**Caulobacter crescentus proteome over a 24-hour time course of bisphenol AF exposure versus DMSO vehicle [1-152 of 915]**

Caulobacter crescentus NA1000/CB15N cells were grown in PYE medium, concentrated and kept in standing incubation at 30 °C. They received either 100 µM bisphenol AF or the 0.1% DMSO vehicle alone, and were sampled from 15 minutes up to 24 hours. Bisphenol AF is a fluorinated analogue of bisphenol A, used in industrial polymers and widespread as an environmental pollutant. Because cells in a dense standing culture run down their nutrients, controls taken at the same time point are the fair comparison for any treated sample.

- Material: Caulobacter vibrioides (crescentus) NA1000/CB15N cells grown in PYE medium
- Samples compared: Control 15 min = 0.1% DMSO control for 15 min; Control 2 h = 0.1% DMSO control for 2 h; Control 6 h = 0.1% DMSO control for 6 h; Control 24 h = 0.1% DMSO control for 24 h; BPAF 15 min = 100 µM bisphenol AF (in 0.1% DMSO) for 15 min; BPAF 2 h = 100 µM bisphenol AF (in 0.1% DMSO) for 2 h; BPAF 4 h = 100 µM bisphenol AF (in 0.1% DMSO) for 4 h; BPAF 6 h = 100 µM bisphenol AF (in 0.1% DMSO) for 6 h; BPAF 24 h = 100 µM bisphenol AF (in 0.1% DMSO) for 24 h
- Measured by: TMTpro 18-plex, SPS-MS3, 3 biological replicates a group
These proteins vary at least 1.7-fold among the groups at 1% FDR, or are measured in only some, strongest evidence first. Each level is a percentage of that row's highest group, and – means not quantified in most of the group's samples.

| symbol | protein | Control 15 min | Control 2 h | Control 6 h | Control 24 h | BPAF 15 min | BPAF 2 h | BPAF 4 h | BPAF 6 h | BPAF 24 h |
| --- | --- | --- | --- | --- | --- | --- | --- | --- | --- | --- |
| CCNA_02275 | ABC transporter, periplasmic component | <1 | 1 | 10 | 100 | 1 | <1 | 2 | 2 | 53 |
| CCNA_00617 | Arginine N-succinyltransferase, beta chain | <1 | 2 | 10 | 100 | 2 | 1 | 3 | 3 | 85 |
| hutA | TonB-dependent outer membrane channel HutA | 1 | 2 | 12 | 100 | 2 | 3 | 4 | 4 | 85 |
| astD | N-succinylglutamate 5-semialdehyde dehydrogenase | 1 | 2 | 8 | 100 | 2 | 2 | 3 | 3 | 95 |
| CCNA_01841 | Isocitrate lyase | 1 | 2 | 2 | 56 | 2 | 2 | 4 | 3 | 100 |
| CCNA_00433 | Type 1 capsular polysaccharide biosynthesis protein J | 1 | 2 | 24 | 100 | 3 | 3 | 4 | 4 | 30 |
| cdzA | Type I secretion protein CdzA, transmembrane ATPase/peptidase | 2 | 3 | 20 | 100 | 3 | 3 | 4 | 4 | 64 |
| CCNA_00028 | TonB-dependent receptor | 2 | 4 | 27 | 100 | 4 | 3 | 4 | 4 | 59 |
| CCNA_03313 | Lipoprotein | 2 | 2 | 3 | 100 | 3 | 2 | 3 | 3 | 25 |
| cdzB | Type I secretion protein CdzB, adaptor | 1 | 1 | 18 | 100 | 2 | 1 | 2 | 2 | 35 |
| CCNA_00591 | L-lysine 6-oxidase | 3 | 3 | 14 | 100 | 3 | 3 | 3 | 4 | 40 |
| CCNA_00592 | Ferritin superfamily protein | 3 | 4 | 15 | 100 | 4 | 3 | 4 | 5 | 39 |
| CCNA_01117 | Uncharacterized protein | 78 | 100 | 81 | 4 | 62 | 18 | 19 | 25 | 11 |
| cdzI | Immunity protein CdzI | <1 | 1 | 7 | 100 | 1 | <1 | 2 | 2 | 37 |
| CCNA_03157 | DUF4198 domain-containing protein | 4 | 7 | 25 | 100 | 5 | 5 | 6 | 6 | 98 |
| CCNA_00594 | Tip attachment protein J domain-containing protein | 3 | 3 | 8 | 100 | 4 | 3 | 4 | 4 | 36 |
| CCNA_03155 | PepSY-associated transmembrane protein | 5 | 8 | 21 | 100 | 7 | 6 | 7 | 8 | 87 |
| CCNA_03062 | Cell wall hydrolase family protein | 100 | 27 | 21 | 6 | 67 | 28 | 30 | 34 | 16 |
| CCNA_03156 | Periplasmic protein | 6 | 9 | 21 | 83 | 6 | 7 | 9 | 9 | 100 |
| hisC | Histidinol-phosphate aminotransferase | 7 | 11 | 25 | 100 | 9 | 9 | 9 | 9 | 78 |
| katG | Catalase-peroxidase | 11 | 12 | 12 | 100 | 11 | 11 | 13 | 13 | 50 |
| CCNA_00232 | Tat pathway signal protein | 97 | 100 | 87 | 5 | 81 | 57 | 40 | 39 | 17 |
| CCNA_03574 | TonB-dependent receptor | 8 | 11 | 43 | 100 | 9 | 9 | 11 | 12 | 35 |
| CCNA_03159 | NADPH--hemoprotein reductase | 7 | 11 | 25 | 100 | 9 | 9 | 10 | 11 | 97 |
| CCNA_03941 | Uncharacterized protein | 1 | 3 | 100 | 87 | 6 | 1 | 4 | 3 | 32 |
| CCNA_02138 | Magnesium transporter MgtE intracellular domain-containing protein | 100 | 61 | 50 | 12 | 82 | 46 | 42 | 43 | 18 |
| CCNA_00220 | Thiol-disulfide isomerase and thioredoxin | 7 | 18 | 34 | 100 | 7 | 7 | 11 | 12 | 87 |
| CCNA_00929 | Riboflavin biosynthesis protein RibD | 7 | 12 | 35 | 93 | 9 | 8 | 10 | 10 | 100 |
| CCNA_03826 | Pyocin large subunit family protein | 7 | 8 | 31 | 100 | 8 | 5 | 7 | 7 | 72 |
| CCNA_01424 | Tat pathway signal sequence domain protein | 97 | 100 | 82 | 7 | 81 | 50 | 39 | 38 | 17 |
| CCNA_00930 | Riboflavin synthase | 7 | 9 | 19 | 100 | 8 | 7 | 8 | 9 | 99 |
| CCNA_03001 | Silver efflux pump | 100 | 87 | 71 | 7 | 86 | 78 | 61 | 53 | 17 |
| CCNA_03263 | TonB-dependent receptor | 7 | 9 | 24 | 100 | 8 | 10 | 9 | 9 | 9 |
| CCNA_00851 | Periplasmic multidrug efflux lipoprotein | 12 | 13 | 10 | 9 | 14 | 16 | 18 | 26 | 100 |
| flgA | Flagella basal body P ring formation protein flgA | 100 | 33 | 40 | 8 | 81 | 46 | 45 | 47 | 22 |
| ribA | Multifunctional fusion protein | 6 | 12 | 50 | 89 | 8 | 8 | 10 | 10 | 100 |
| CCNA_03466 | ORF6N domain protein | 8 | 9 | 12 | 100 | 10 | 9 | 10 | 10 | 35 |
| CCNA_02831 | DUF2272 domain-containing protein | 9 | 9 | 22 | 100 | 10 | 10 | 11 | 11 | 38 |
| CCNA_00438 | Uncharacterized protein | 74 | 100 | 77 | 11 | 47 | 44 | 43 | 43 | 10 |
| acrB2 | Efflux pump membrane transporter | 13 | 14 | 10 | 11 | 14 | 16 | 20 | 28 | 100 |
| CCNA_02355 | Endonuclease III | 8 | 6 | 4 | 100 | 7 | 7 | 8 | 8 | 29 |
| CCNA_00637 | Tetratricopeptide repeat family protein | 93 | 98 | 100 | 57 | 85 | 36 | 26 | 23 | 14 |
| CCNA_03022 | PiuB-family transmembrane transporter | 10 | 14 | 31 | 100 | 12 | 11 | 11 | 12 | 71 |
| CCNA_03949 | DUF2147 domain-containing protein | 93 | 60 | 42 | 12 | 100 | 86 | 79 | 73 | 29 |
| CCNA_03572 | DUF1330 domain-containing protein | 15 | 18 | 35 | 100 | 13 | 13 | 14 | 15 | 33 |
| CCNA_03592 | Outer membrane lipoprotein Blc | 5 | 6 | 9 | 100 | 2 | 2 | 4 | 3 | 8 |
| CCNA_03896 | UrcA family protein | 47 | 87 | 100 | 28 | 36 | 36 | 35 | 36 | 14 |
| CCNA_02806 | Nickel-cobalt-cadmium resistance protein NccC | 100 | 39 | 25 | 12 | 59 | 53 | 50 | 47 | 27 |
| ompW | OmpW family outer membrane cation channel | 67 | 77 | 80 | 10 | 100 | 68 | 71 | 83 | 18 |
| CCNA_02274 | EF-Hand domain protein | 6 | 7 | 100 | 96 | 5 | 5 | 11 | 7 | 38 |
| CCNA_02779 | LysM family peptidoglycan binding protein | 14 | 18 | 32 | 100 | 16 | 16 | 18 | 19 | 75 |
| CCNA_00638 | Heme:hemopexin-binding protein | 87 | 87 | 100 | 42 | 84 | 33 | 22 | 23 | 14 |
| ibpA | Inositol ABC transporter, periplasmic inositol-binding protein IbpA | 15 | 17 | 35 | 100 | 16 | 16 | 18 | 21 | 68 |
| CCNA_01371 | Uncharacterized protein | 70 | 92 | 100 | 15 | 59 | 53 | 53 | 50 | 15 |
| CCNA_01766 | CsgG-related curli protein | 17 | 27 | 78 | 100 | 18 | 9 | 11 | 12 | 71 |
| CCNA_03446 | Feruloyl-CoA synthetase | 10 | 14 | 19 | 51 | 11 | 12 | 15 | 17 | 100 |
| CCNA_01700 | Nucleoside permease | 12 | 14 | 45 | 100 | 13 | 13 | 17 | 16 | 30 |
| CCNA_02616 | 4-hydroxyphenylpyruvate dioxygenase | 17 | 18 | 22 | 100 | 19 | 17 | 18 | 17 | 76 |
| tipR | Transcriptional regulator TipR | 11 | 15 | 13 | 14 | 15 | 16 | 19 | 27 | 100 |
| cspA | Cold shock protein CspA | 100 | 84 | 32 | 16 | 29 | 35 | 37 | 39 | 10 |
| hfsA | Holdfast synthesis protein HfsA | 100 | 80 | 49 | 10 | 92 | 86 | 82 | 74 | 30 |
| CCNA_03023 | TonB-dependent receptor | 13 | 22 | 43 | 60 | 20 | 22 | 23 | 23 | 100 |
| CCNA_00705 | UrcA family protein | 100 | 23 | 11 | 12 | 71 | 19 | 20 | 29 | 23 |
| CCNA_00849 | Outer membrane efflux protein | 25 | 22 | 20 | 13 | 24 | 17 | 30 | 58 | 100 |
| CCNA_01290 | Uncharacterized protein | 10 | 15 | 43 | 100 | 21 | 21 | 20 | 23 | 94 |
| CCNA_02179 | Long-chain fatty acid transport protein | 40 | 49 | 23 | 7 | 60 | 89 | 100 | 91 | 14 |
| hmgA | Homogentisate 1,2-dioxygenase | 18 | 19 | 22 | 100 | 21 | 22 | 25 | 23 | 77 |
| CCNA_03743 | Beta-lactamase family protein | 21 | 27 | 35 | 100 | 22 | 17 | 19 | 24 | 82 |
| CCNA_03060 | DUF1508 domain-containing protein | 41 | 60 | 50 | 100 | 14 | 25 | 26 | 25 | 23 |
| socB | DNA replication inhibitor toxin SocB | 11 | 19 | 29 | 100 | 15 | 15 | 14 | 16 | 44 |
| CCNA_00365 | ornithine decarboxylase | 100 | 94 | 33 | 16 | 70 | 73 | 74 | 75 | 38 |
| CCNA_03906 | UrcA family protein | 14 | 11 | 15 | 88 | 11 | 10 | 21 | 40 | 100 |
| CCNA_00138 | TonB-dependent receptor | 15 | 25 | 67 | 100 | 18 | 17 | 19 | 18 | 69 |
| iolD | Myo-inositol catabolism protein IolD | 18 | 19 | 35 | 100 | 21 | 19 | 21 | 25 | 94 |
| iolC | 5-dehydro-2-deoxygluconokinase IolC | 18 | 19 | 40 | 95 | 20 | 20 | 23 | 28 | 100 |
| CCNA_02725 | Choline dehydrogenase | 17 | 19 | 23 | 44 | 18 | 20 | 23 | 27 | 100 |
| CCNA_03716 | LptC-related lipopolysaccharide assembly protein | 95 | 95 | 66 | 32 | 100 | 23 | 16 | 20 | 23 |
| CCNA_03568 | LemA protein | 58 | 60 | 73 | 100 | 35 | 14 | 17 | 18 | 31 |
| CCNA_03400 | DUF465 domain-containing protein | 5 | 11 | 21 | 100 | 6 | 7 | 7 | 6 | 33 |
| CCNA_01925 | Aldehyde dehydrogenase | 18 | 18 | 19 | 44 | 19 | 20 | 23 | 25 | 100 |
| CCNA_02341 | Small heat shock protein | 93 | 66 | 41 | 15 | 100 | 99 | 96 | 92 | 41 |
| CCNA_02672 | Uncharacterized protein | 20 | 29 | 75 | 100 | 22 | 12 | 16 | 18 | 92 |
| CCNA_00478 | Uncharacterized protein | 20 | 19 | 26 | 80 | 24 | 22 | 25 | 24 | 100 |
| leuA | 2-isopropylmalate synthase | 23 | 23 | 20 | 100 | 24 | 24 | 23 | 24 | 66 |
| CCNA_00605 | Conserved hypothetical membrane protein | 21 | 20 | 31 | 100 | 23 | 24 | 24 | 25 | 88 |
| CCNA_00579 | Endonuclease | 8 | 8 | 14 | 100 | 9 | 8 | 8 | 8 | 45 |
| iatA | Inositol transport ATP-binding protein IatA | 17 | 18 | 42 | 94 | 21 | 21 | 22 | 25 | 100 |
| CCNA_02111 | PilF-related tetratricopeptide repeat protein | 26 | 30 | 48 | 100 | 24 | 18 | 18 | 22 | 46 |
| CCNA_00858 | TonB-dependent receptor | 69 | 69 | 37 | 15 | 65 | 100 | 89 | 80 | 20 |
| CCNA_01186 | Uncharacterized protein | 54 | 93 | 100 | 28 | 32 | 36 | 41 | 41 | 16 |
| CCNA_00134 | Surface protein | 51 | 46 | 31 | 13 | 100 | 100 | 82 | 89 | 85 |
| amiC | N-acetylmuramoyl-L-alanine amidase | 100 | 59 | 56 | 18 | 76 | 62 | 55 | 54 | 29 |
| CCNA_03801 | Prolyl endopeptidase family | 30 | 39 | 67 | 100 | 31 | 15 | 18 | 22 | 88 |
| CCNA_01836 | Acyl-CoA thioesterase I/lysophospholipase | 100 | 76 | 66 | 17 | 86 | 28 | 26 | 30 | 25 |
| CCNA_01399 | Ammonium transporter | 16 | 19 | 30 | 47 | 37 | 46 | 48 | 50 | 100 |
| CCNA_03355 | Acylamino-acid-releasing enzyme | 72 | 76 | 89 | 100 | 63 | 46 | 35 | 29 | 29 |
| CCNA_00092 | Short chain dehydrogenase | 21 | 25 | 33 | 68 | 25 | 23 | 26 | 29 | 100 |
| CCNA_02220 | Beta-glucosidase | 24 | 24 | 32 | 100 | 26 | 27 | 27 | 26 | 47 |
| CCNA_01033 | FecR family protein | 100 | 57 | 68 | 11 | 70 | 23 | 24 | 26 | 11 |
| CCNA_01706 | BetA-family choline dehydrogenase | 24 | 28 | 48 | 100 | 24 | 22 | 23 | 26 | 52 |
| CCNA_03224 | DUF2188 domain-containing protein | 86 | 91 | 14 | 9 | 42 | 89 | 80 | 100 | 31 |
| iolA | Malonate-semialdehyde dehydrogenase IolA | 26 | 26 | 37 | 100 | 29 | 28 | 29 | 35 | 90 |
| iolB | Myo-inositol catabolism protein IolB | 22 | 20 | 32 | 100 | 22 | 21 | 21 | 25 | 82 |
| CCNA_01121 | MA superfamily peptidase | 26 | 33 | 100 | 88 | 22 | 11 | 14 | 17 | 50 |
| CCNA_01084 | Uncharacterized protein | 25 | 27 | 47 | 100 | 26 | 26 | 28 | 27 | 53 |
| CCNA_03374 | Uncharacterized protein | 18 | 18 | 30 | 100 | 17 | 15 | 15 | 16 | 30 |
| CCNA_02727 | PhoH-like protein | 17 | 29 | 47 | 100 | 26 | 27 | 29 | 25 | 65 |
| CCNA_01601 | DUF2171 domain-containing protein | 24 | 35 | 31 | 100 | 23 | 19 | 23 | 25 | 84 |
| CCNA_01100 | Acylamino-acid-releasing enzyme | 76 | 88 | 93 | 100 | 71 | 39 | 30 | 25 | 25 |
| CCNA_00749 | Ferrous iron transport protein B | 23 | 28 | 39 | 100 | 26 | 27 | 28 | 27 | 95 |
| CCNA_02838 | EF hand domain protein | 100 | 49 | 53 | 11 | 82 | 43 | 31 | 31 | 17 |
| CCNA_01347 | DUF2490 domain-containing protein | 63 | 74 | 50 | 15 | 78 | 100 | 98 | 92 | 17 |
| CCNA_01463 | Phospho-2-dehydro-3-deoxyheptonate aldolase | 24 | 27 | 28 | 100 | 23 | 22 | 23 | 24 | 36 |
| CCNA_03970 | Uncharacterized protein | 38 | 43 | 37 | 100 | 25 | 27 | 24 | 19 | 41 |
| iatP | Inositol ABC transport system, permease protein IatP | 14 | 13 | 26 | 100 | 15 | 13 | 15 | 16 | 50 |
| CCNA_01443 | DUF1287 domain-containing protein | 21 | 37 | 58 | 95 | 18 | 12 | 14 | 19 | 100 |
| CCNA_03616 | PiuB-related membrane protein | 20 | 19 | 30 | 92 | 21 | 22 | 23 | 22 | 100 |
| CCNA_03548 | Carboxy-terminal processing protease | 98 | 100 | 93 | 24 | 86 | 74 | 63 | 59 | 37 |
| CCNA_00754 | Nodulin-21 / CCC1-related protein | 16 | 17 | 62 | 100 | 26 | 21 | 21 | 21 | 82 |
| CCNA_03033 | Flp pilus assembly protein TadD | 99 | 73 | 80 | 17 | 100 | 33 | 33 | 36 | 33 |
| CCNA_00354 | NlpC/P60 CHAP domain amidase protein | 90 | 47 | 46 | 16 | 100 | 44 | 34 | 39 | 29 |
| CCNA_01083 | HATPase superfamily protein | 22 | 25 | 46 | 100 | 25 | 25 | 26 | 25 | 56 |
| CCNA_02410 | Alpha-methylacyl-CoA racemase | 24 | 28 | 48 | 100 | 29 | 25 | 28 | 28 | 74 |
| CCNA_01843 | Malate synthase | 22 | 25 | 22 | 64 | 23 | 23 | 24 | 23 | 100 |
| CCNA_03325 | Uncharacterized protein | 23 | 35 | 86 | 100 | 22 | 24 | 27 | 26 | 52 |
| mltG | Endolytic murein transglycosylase | 100 | 100 | 93 | 78 | 98 | 49 | 37 | 36 | 28 |
| CCNA_02726 | Gamma carbonic anhydrase family protein | 39 | 45 | 54 | 100 | 39 | 19 | 21 | 20 | 60 |
| CCNA_03158 | FAD:protein FMN transferase | 19 | 26 | 92 | 100 | 26 | 23 | 25 | 23 | 88 |
| CCNA_00027 | 2OG-Fe(II) oxygenase | 26 | 25 | 35 | 100 | 28 | 27 | 27 | 26 | 69 |
| CCNA_00587 | Alpha/beta hydrolase family protein | 94 | 80 | 79 | 36 | 100 | 62 | 50 | 45 | 18 |
| CCNA_01562 | 4-hydroxy-2-oxoglutarate aldolase/2-dehydro-3-deoxyphosphogluconate aldolase | 28 | 28 | 21 | 12 | 57 | 100 | 87 | 76 | 21 |
| CCNA_03839 | Acylamino-acid-releasing enzyme | 27 | 34 | 80 | 100 | 27 | 26 | 27 | 26 | 36 |
| CCNA_00910 | Erythromycin esterase family protein | 26 | 31 | 41 | 100 | 29 | 29 | 32 | 33 | 89 |
| CCNA_02709 | CBS domain containing protein | 20 | 23 | 36 | 100 | 20 | 21 | 22 | 23 | 45 |
| CCNA_02517 | Uncharacterized protein | 24 | 16 | 8 | 100 | 17 | 13 | 17 | 17 | 24 |
| CCNA_03573 | D-aminoacylase | 22 | 27 | 38 | 58 | 24 | 26 | 28 | 31 | 100 |
| CCNA_01707 | Gluconate 2-dehydrogenase subunit 3-family protein | 24 | 25 | 40 | 100 | 24 | 23 | 23 | 26 | 55 |
| CCNA_03061 | SDR family dehydrogenase, group 9 | 28 | 31 | 44 | 100 | 29 | 31 | 32 | 30 | 73 |
| dprA | DNA recombination-mediator protein A, SMF family | 25 | 28 | 40 | 100 | 33 | 25 | 26 | 27 | 100 |
| CCNA_01410 | Cyclohexanone monooxygenase | 24 | 28 | 41 | 68 | 30 | 29 | 30 | 31 | 100 |
| CCNA_03603 | Beta-lactamase family protein | 29 | 31 | 42 | 100 | 33 | 28 | 29 | 30 | 83 |
| CCNA_02753 | Aminoacyl peptidase | 36 | 41 | 44 | 100 | 40 | 36 | 32 | 28 | 94 |
| rsaE | Membrane fusion protein (MFP) family protein | 96 | 100 | 93 | 80 | 90 | 61 | 45 | 39 | 33 |
| CCNA_03565 | Uncharacterized protein | 98 | 100 | 93 | 25 | 83 | 74 | 74 | 72 | 25 |
| cysH | Adenosine 5'-phosphosulfate reductase | 100 | 83 | 55 | 28 | 93 | 97 | 97 | 97 | 42 |
| CCNA_03615 | TonB dependent receptor | 24 | 23 | 27 | 88 | 26 | 26 | 29 | 27 | 100 |
| CCNA_03245 | Beta alanine-pyruvate transaminase | 30 | 30 | 47 | 100 | 35 | 32 | 31 | 31 | 69 |
| CCNA_02350 | Dimeric ferredoxin-like protein | 100 | 98 | 72 | 70 | 35 | 41 | 44 | 44 | 26 |
| CCNA_02944 | DUF2059 domain-containing protein | 29 | 41 | 92 | 100 | 32 | 22 | 24 | 24 | 73 |
| lovR | Two-component receiver domain protein LovR | 35 | 33 | 20 | 83 | 44 | 39 | 37 | 38 | 100 |
| iolE | Myo-inositol catabolism protein IolE | 20 | 26 | 46 | 100 | 25 | 24 | 26 | 32 | 98 |
| CCNA_01575 | Glucose / sorbosone dehydrogenase | 38 | 49 | 52 | 100 | 34 | 24 | 26 | 28 | 88 |

Many of the most variable proteins peak in the 24-hour vehicle control. These include arginine succinyltransferase-pathway enzymes (astD and the arginine N-succinyltransferase beta chain), several TonB-dependent receptors and the CdzA/CdzB/CdzI contact-dependent bacteriocin system, a pattern typical of nutrient-limited, late-phase cultures. Isocitrate lyase instead reaches its highest level in the 24-hour bisphenol AF sample. Two Tat-signal proteins (CCNA_00232, CCNA_01424) fall under exposure from 2 hours onward, levelling off between 4 and 6 hours. In controls they drop sharply only at 24 hours. The three replicates per group are flasks split from a single pooled culture, not independent cultures.